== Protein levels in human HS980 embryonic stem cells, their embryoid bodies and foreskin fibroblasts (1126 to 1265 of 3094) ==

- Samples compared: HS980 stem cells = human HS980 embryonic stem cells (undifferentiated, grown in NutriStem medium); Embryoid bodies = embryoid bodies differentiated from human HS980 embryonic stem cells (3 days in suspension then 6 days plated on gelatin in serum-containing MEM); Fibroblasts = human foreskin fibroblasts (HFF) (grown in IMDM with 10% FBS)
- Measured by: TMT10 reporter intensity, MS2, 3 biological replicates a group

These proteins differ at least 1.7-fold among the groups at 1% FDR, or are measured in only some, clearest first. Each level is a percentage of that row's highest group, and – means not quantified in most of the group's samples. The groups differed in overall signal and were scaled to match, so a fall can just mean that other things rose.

- HSPB8 Heat shock protein beta-8 | HS980 stem cells = 41, Embryoid bodies = 100, Fibroblasts = 55
- RBMS1 RNA-binding motif, single-stranded-interacting protein 1 | HS980 stem cells = 43, Embryoid bodies = 72, Fibroblasts = 100
- HIBADH 3-hydroxyisobutyrate dehydrogenase, mitochondrial | HS980 stem cells = 43, Embryoid bodies = 79, Fibroblasts = 100
- RELA Transcription factor p65 | HS980 stem cells = 44, Embryoid bodies = 47, Fibroblasts = 100
- TPPP3 Tubulin polymerization-promoting protein family member 3 | HS980 stem cells = 39, Embryoid bodies = 100, Fibroblasts = 55
- CDC42EP2 Cdc42 effector protein 2 | HS980 stem cells = 46, Embryoid bodies = 37, Fibroblasts = 100
- FAM83F Protein FAM83F | HS980 stem cells = 100, Embryoid bodies = 61, Fibroblasts = 38
- PTBP2 Polypyrimidine tract-binding protein 2 | HS980 stem cells = 100, Embryoid bodies = 76, Fibroblasts = 43
- UGGT2 UDP-glucose:glycoprotein glucosyltransferase 2 | HS980 stem cells = 43, Embryoid bodies = 49, Fibroblasts = 100
- CYBRD1 Plasma membrane ascorbate-dependent reductase CYBRD1 | HS980 stem cells = 44, Embryoid bodies = 41, Fibroblasts = 100
- FHL1 Four and a half LIM domains protein 1 | HS980 stem cells = 80, Embryoid bodies = 43, Fibroblasts = 100
- SEMA4D Semaphorin-4D | HS980 stem cells = 100, Embryoid bodies = 77, Fibroblasts = 39
- TCF3 Transcription factor E2-alpha | HS980 stem cells = 100, Embryoid bodies = 62, Fibroblasts = 42
- TENM4 Teneurin-4 | HS980 stem cells = 43, Embryoid bodies = 100, Fibroblasts = 51
- EML3 Echinoderm microtubule-associated protein-like 3 | HS980 stem cells = 43, Embryoid bodies = 60, Fibroblasts = 100
- FAM83B Protein FAM83B | HS980 stem cells = 45, Embryoid bodies = 100, Fibroblasts = 42
- CARS2 Probable cysteine--tRNA ligase, mitochondrial | HS980 stem cells = 43, Embryoid bodies = 47, Fibroblasts = 100
- MYO1B Unconventional myosin-Ib | HS980 stem cells = 43, Embryoid bodies = 58, Fibroblasts = 100
- RAB23 Ras-related protein Rab-23 | HS980 stem cells = 43, Embryoid bodies = 58, Fibroblasts = 100
- DDX11 ATP-dependent DNA helicase DDX11 | HS980 stem cells = 100, Embryoid bodies = 54, Fibroblasts = 42
- FBP1 Fructose-1,6-bisphosphatase 1 | HS980 stem cells = 30, Embryoid bodies = 100, Fibroblasts = 41
- TOM1L2 TOM1-like protein 2 | HS980 stem cells = 41, Embryoid bodies = 52, Fibroblasts = 100
- LPCAT2 Lysophosphatidylcholine acyltransferase 2 | HS980 stem cells = 40, Embryoid bodies = 78, Fibroblasts = 100
- COMMD4 COMM domain-containing protein 4 | HS980 stem cells = 42, Embryoid bodies = 65, Fibroblasts = 100
- SPP1 Osteopontin | HS980 stem cells = 100, Embryoid bodies = 60, Fibroblasts = 39
- SORL1 Sortilin-related receptor | HS980 stem cells = 100, Embryoid bodies = 97, Fibroblasts = 44
- ITGA6 Integrin alpha-6 | HS980 stem cells = 55, Embryoid bodies = 43, Fibroblasts = 100
- LRG1 Leucine-rich alpha-2-glycoprotein | HS980 stem cells = 100, Embryoid bodies = 42, Fibroblasts = 47
- STRA6 Receptor for retinol uptake STRA6 | HS980 stem cells = 50, Embryoid bodies = 100, Fibroblasts = 36
- DIAPH2 Protein diaphanous homolog 2 | HS980 stem cells = 43, Embryoid bodies = 100, Fibroblasts = 63
- GPT2 Alanine aminotransferase 2 | HS980 stem cells = 100, Embryoid bodies = 57, Fibroblasts = 43
- PEA15 Astrocytic phosphoprotein PEA-15 | HS980 stem cells = 44, Embryoid bodies = 50, Fibroblasts = 100
- ARHGEF12 Rho guanine nucleotide exchange factor 12 | HS980 stem cells = 37, Embryoid bodies = 57, Fibroblasts = 100
- SIRT2 NAD-dependent protein deacetylase sirtuin-2 | HS980 stem cells = 42, Embryoid bodies = 76, Fibroblasts = 100
- CLDN10 Claudin-10 | HS980 stem cells = 88, Embryoid bodies = 100, Fibroblasts = 37
- LAMP1 Lysosome-associated membrane glycoprotein 1 | HS980 stem cells = 44, Embryoid bodies = 51, Fibroblasts = 100
- CERCAM Inactive glycosyltransferase 25 family member 3 | HS980 stem cells = 40, Embryoid bodies = 49, Fibroblasts = 100
- CDC42BPG Serine/threonine-protein kinase MRCK gamma | HS980 stem cells = 56, Embryoid bodies = 100, Fibroblasts = 42
- MAP1LC3A Microtubule-associated protein 1 light chain 3 alpha | HS980 stem cells = 36, Embryoid bodies = 42, Fibroblasts = 100
- SLC6A8 Sodium- and chloride-dependent creatine transporter 1 | HS980 stem cells = 100, Embryoid bodies = 36, Fibroblasts = 37
- KIF11 Kinesin-like protein KIF11 | HS980 stem cells = 100, Embryoid bodies = 49, Fibroblasts = 44
- CANT1 Soluble calcium-activated nucleotidase 1 | HS980 stem cells = 43, Embryoid bodies = 69, Fibroblasts = 100
- FHDC1 FH2 domain-containing protein 1 | HS980 stem cells = 55, Embryoid bodies = 100, Fibroblasts = 39
- MGAT1 Alpha-1,3-mannosyl-glycoprotein 2-beta-N-acetylglucosaminyltransferase | HS980 stem cells = 44, Embryoid bodies = 51, Fibroblasts = 100
- CGAS Cyclic GMP-AMP synthase | HS980 stem cells = 100, Embryoid bodies = 43, Fibroblasts = 59
- SNTB2 Beta-2-syntrophin | HS980 stem cells = 44, Embryoid bodies = 53, Fibroblasts = 100
- NEFM Neurofilament medium polypeptide | HS980 stem cells = 100, Embryoid bodies = 43, Fibroblasts = 46
- EPG5 Ectopic P granules protein 5 homolog | HS980 stem cells = 38, Embryoid bodies = 41, Fibroblasts = 100
- OPHN1 Oligophrenin-1 | HS980 stem cells = 37, Embryoid bodies = 100, Fibroblasts = 58
- ALDH4A1 Delta-1-pyrroline-5-carboxylate dehydrogenase, mitochondrial | HS980 stem cells = 44, Embryoid bodies = 100, Fibroblasts = 53
- ALG3 Dol-P-Man:Man(5)GlcNAc(2)-PP-Dol alpha-1,3-mannosyltransferase | HS980 stem cells = 39, Embryoid bodies = 55, Fibroblasts = 100
- LBR Delta(14)-sterol reductase LBR | HS980 stem cells = 76, Embryoid bodies = 100, Fibroblasts = 41
- NECAP2 Adaptin ear-binding coat-associated protein 2 | HS980 stem cells = 40, Embryoid bodies = 76, Fibroblasts = 100
- PRRX2 Paired mesoderm homeobox protein 2 | HS980 stem cells = 37, Embryoid bodies = 37, Fibroblasts = 100
- C1orf198 Uncharacterized protein C1orf198 | HS980 stem cells = 44, Embryoid bodies = 56, Fibroblasts = 100
- PHC2 Polyhomeotic-like protein 2 | HS980 stem cells = 40, Embryoid bodies = 98, Fibroblasts = 100
- UTRN Utrophin | HS980 stem cells = 45, Embryoid bodies = 100, Fibroblasts = 98
- ANXA11 Annexin A11 | HS980 stem cells = 44, Embryoid bodies = 87, Fibroblasts = 100
- C4orf50 Uncharacterized protein C4orf50 | HS980 stem cells = 100, Embryoid bodies = 48, Fibroblasts = 36
- ALDH6A1 Methylmalonate-semialdehyde/malonate-semialdehyde dehydrogenase [acylating], mitochondrial | HS980 stem cells = 49, Embryoid bodies = 100, Fibroblasts = 44
- PPP1R9B Neurabin-2 | HS980 stem cells = 44, Embryoid bodies = 62, Fibroblasts = 100
- CSF2RA Granulocyte-macrophage colony-stimulating factor receptor subunit alpha | HS980 stem cells = 41, Embryoid bodies = 100, Fibroblasts = 39
- SNCAIP Synphilin-1 | HS980 stem cells = 54, Embryoid bodies = 29, Fibroblasts = 100
- EPDR1 Mammalian ependymin-related protein 1 | HS980 stem cells = 40, Embryoid bodies = 38, Fibroblasts = 100
- BCAM Basal cell adhesion molecule | HS980 stem cells = 54, Embryoid bodies = 100, Fibroblasts = 44
- OARD1 ADP-ribose glycohydrolase OARD1 | HS980 stem cells = 87, Embryoid bodies = 100, Fibroblasts = 43
- MCRIP2 MAPK regulated corepressor interacting protein 2 | HS980 stem cells = 100, Embryoid bodies = 33, Fibroblasts = 51
- RTN2 Reticulon-2 | HS980 stem cells = 40, Embryoid bodies = 100, Fibroblasts = 61
- SEC14L2 SEC14-like protein 2 | HS980 stem cells = 32, Embryoid bodies = 35, Fibroblasts = 100
- MBTD1 MBT domain-containing protein 1 | HS980 stem cells = 100, Embryoid bodies = 69, Fibroblasts = 40
- GPSM1 G-protein-signaling modulator 1 | HS980 stem cells = 44, Embryoid bodies = 49, Fibroblasts = 100
- LRRC8E Volume-regulated anion channel subunit LRRC8E | HS980 stem cells = 53, Embryoid bodies = 37, Fibroblasts = 100
- H2AC25/H2AC7/H2AC4 Histone H2A type 3 | HS980 stem cells = 89, Embryoid bodies = 100, Fibroblasts = 42
- SGTB Small glutamine-rich tetratricopeptide repeat-containing protein beta | HS980 stem cells = 55, Embryoid bodies = 42, Fibroblasts = 100
- SCML2 Sex comb on midleg-like protein 2 | HS980 stem cells = 100, Embryoid bodies = 69, Fibroblasts = 44
- ACSL1 Long-chain-fatty-acid--CoA ligase 1 | HS980 stem cells = 44, Embryoid bodies = 70, Fibroblasts = 100
- OSMR Oncostatin-M-specific receptor subunit beta | HS980 stem cells = 31, Embryoid bodies = 49, Fibroblasts = 100
- GAS1 Growth arrest-specific protein 1 | HS980 stem cells = 29, Embryoid bodies = 100, Fibroblasts = 32
- FAM222B Protein FAM222B | HS980 stem cells = 100, Embryoid bodies = 50, Fibroblasts = 43
- RENBP N-acylglucosamine 2-epimerase | HS980 stem cells = 66, Embryoid bodies = 100, Fibroblasts = 43
- MYADM Myeloid-associated differentiation marker | HS980 stem cells = 44, Embryoid bodies = 85, Fibroblasts = 100
- HMGB2 High mobility group protein B2 | HS980 stem cells = 56, Embryoid bodies = 100, Fibroblasts = 43
- DDX21 Nucleolar RNA helicase 2 | HS980 stem cells = 100, Embryoid bodies = 51, Fibroblasts = 44
- TPGS2 Tubulin polyglutamylase complex subunit 2 | HS980 stem cells = 100, Embryoid bodies = 35, Fibroblasts = 49
- MSH2 DNA mismatch repair protein Msh2 | HS980 stem cells = 100, Embryoid bodies = 73, Fibroblasts = 44
- ARG2 Arginase-2, mitochondrial | HS980 stem cells = 100, Embryoid bodies = 56, Fibroblasts = 44
- KIF4A Chromosome-associated kinesin KIF4A | HS980 stem cells = 100, Embryoid bodies = 63, Fibroblasts = 44
- CYCS Cytochrome c | HS980 stem cells = 100, Embryoid bodies = 57, Fibroblasts = 41
- POFUT2 GDP-fucose protein O-fucosyltransferase 2 | HS980 stem cells = 44, Embryoid bodies = 52, Fibroblasts = 100
- PINX1 PIN2/TERF1-interacting telomerase inhibitor 1 | HS980 stem cells = 100, Embryoid bodies = 61, Fibroblasts = 41
- FAM124A Protein FAM124A | HS980 stem cells = 100, Embryoid bodies = 40, Fibroblasts = 43
- LGALSL Galectin-related protein | HS980 stem cells = 65, Embryoid bodies = 100, Fibroblasts = 42
- FRMD8 FERM domain-containing protein 8 | HS980 stem cells = 41, Embryoid bodies = 44, Fibroblasts = 100
- GRHL1 Grainyhead-like protein 1 homolog | HS980 stem cells = 33, Embryoid bodies = 100, Fibroblasts = 36
- AZGP1 Zinc-alpha-2-glycoprotein | HS980 stem cells = 100, Embryoid bodies = 58, Fibroblasts = 42
- IRAK4 Interleukin-1 receptor-associated kinase 4 | HS980 stem cells = 43, Embryoid bodies = 70, Fibroblasts = 100
- ATP6V1B1 V-type proton ATPase subunit B, kidney isoform | HS980 stem cells = 35, Embryoid bodies = 100, Fibroblasts = 16
- GUK1 Guanylate kinase | HS980 stem cells = 43, Embryoid bodies = 59, Fibroblasts = 100
- HELB DNA helicase B | HS980 stem cells = 100, Embryoid bodies = 55, Fibroblasts = 34
- NEDD9 Enhancer of filamentation 1 | HS980 stem cells = 33, Embryoid bodies = 100, Fibroblasts = 42
- FBLN5 Fibulin-5 | HS980 stem cells = 30, Embryoid bodies = 43, Fibroblasts = 100
- GSS Glutathione synthetase | HS980 stem cells = 44, Embryoid bodies = 59, Fibroblasts = 100
- B3GNT7 UDP-GlcNAc:betaGal beta-1,3-N-acetylglucosaminyltransferase 7 | HS980 stem cells = 100, Embryoid bodies = 74, Fibroblasts = 36
- ELMO2 Engulfment and cell motility protein 2 | HS980 stem cells = 49, Embryoid bodies = 45, Fibroblasts = 100
- SORBS1 Sorbin and SH3 domain-containing protein 1 | HS980 stem cells = 100, Embryoid bodies = 57, Fibroblasts = 42
- PIM2 Serine/threonine-protein kinase pim-2 | HS980 stem cells = 100, Embryoid bodies = 45, Fibroblasts = 42
- TTYH3 Protein tweety homolog 3 | HS980 stem cells = 53, Embryoid bodies = 41, Fibroblasts = 100
- GAA Lysosomal alpha-glucosidase | HS980 stem cells = 44, Embryoid bodies = 100, Fibroblasts = 58
- SERINC3 Serine incorporator 3 | HS980 stem cells = 46, Embryoid bodies = 43, Fibroblasts = 100
- HNMT Histamine N-methyltransferase | HS980 stem cells = 32, Embryoid bodies = 100, Fibroblasts = 43
- SLC44A2 Choline transporter-like protein 2 | HS980 stem cells = 44, Embryoid bodies = 100, Fibroblasts = 62
- ALDH1L1 Cytosolic 10-formyltetrahydrofolate dehydrogenase | HS980 stem cells = 40, Embryoid bodies = 53, Fibroblasts = 100
- DCAF12L1 DDB1- and CUL4-associated factor 12-like protein 1 | HS980 stem cells = 100, Embryoid bodies = 31, Fibroblasts = 33
- RAP1B/RAP1BL Ras-related protein Rap-1b | HS980 stem cells = 44, Embryoid bodies = 67, Fibroblasts = 100
- MBD2 Methyl-CpG-binding domain protein 2 | HS980 stem cells = 29, Embryoid bodies = 37, Fibroblasts = 100
- MBNL2 Muscleblind-like protein 2 | HS980 stem cells = 44, Embryoid bodies = 100, Fibroblasts = 92
- TCL1A T-cell leukemia/lymphoma protein 1A | HS980 stem cells = 82, Embryoid bodies = 100, Fibroblasts = 36
- EHD1 EH domain-containing protein 1 | HS980 stem cells = 44, Embryoid bodies = 66, Fibroblasts = 100
- RNF14 E3 ubiquitin-protein ligase RNF14 | HS980 stem cells = 44, Embryoid bodies = 54, Fibroblasts = 100
- TRIM22 E3 ubiquitin-protein ligase TRIM22 | HS980 stem cells = 69, Embryoid bodies = 43, Fibroblasts = 100
- HMOX1 Heme oxygenase 1 | HS980 stem cells = 45, Embryoid bodies = 100, Fibroblasts = 95
- NUCB2 Nucleobindin-2 | HS980 stem cells = 43, Embryoid bodies = 57, Fibroblasts = 100
- TANC2 Protein TANC2 | HS980 stem cells = 45, Embryoid bodies = 100, Fibroblasts = 99
- VIL1 Villin-1 | HS980 stem cells = 100, Embryoid bodies = 56, Fibroblasts = 44
- ICAM3 Intercellular adhesion molecule 3 | HS980 stem cells = 100, Embryoid bodies = 59, Fibroblasts = 38
- SLC5A6 Sodium-dependent multivitamin transporter | HS980 stem cells = 75, Embryoid bodies = 100, Fibroblasts = 41
- AP2S1 AP-2 complex subunit sigma | HS980 stem cells = 44, Embryoid bodies = 55, Fibroblasts = 100
- PRKAA1 5'-AMP-activated protein kinase catalytic subunit alpha-1 | HS980 stem cells = 41, Embryoid bodies = 49, Fibroblasts = 100
- UTF1 Undifferentiated embryonic cell transcription factor 1 | HS980 stem cells = 100, Embryoid bodies = 44, Fibroblasts = 44
- COMMD2 COMM domain-containing protein 2 | HS980 stem cells = 43, Embryoid bodies = 69, Fibroblasts = 100
- FLT1 Vascular endothelial growth factor receptor 1 | HS980 stem cells = 100, Embryoid bodies = 42, Fibroblasts = 57
- UBA7 Ubiquitin-like modifier-activating enzyme 7 | HS980 stem cells = 37, Embryoid bodies = 40, Fibroblasts = 100
- FGFR4 Fibroblast growth factor receptor 4 | HS980 stem cells = 100, Embryoid bodies = 37, Fibroblasts = 34
- GIT2 ARF GTPase-activating protein GIT2 | HS980 stem cells = 44, Embryoid bodies = 59, Fibroblasts = 100
- PBDC1 Protein PBDC1 | HS980 stem cells = 100, Embryoid bodies = 85, Fibroblasts = 45
- SEPTIN8 Septin-8 | HS980 stem cells = 45, Embryoid bodies = 100, Fibroblasts = 47
- BIN3 Bridging integrator 3 | HS980 stem cells = 43, Embryoid bodies = 77, Fibroblasts = 100
- SLC3A2 Amino acid transporter heavy chain SLC3A2 | HS980 stem cells = 100, Embryoid bodies = 93, Fibroblasts = 44
- TCP11L1 T-complex protein 11-like protein 1 | HS980 stem cells = 45, Embryoid bodies = 61, Fibroblasts = 100
- GLS Glutaminase kidney isoform, mitochondrial | HS980 stem cells = 56, Embryoid bodies = 45, Fibroblasts = 100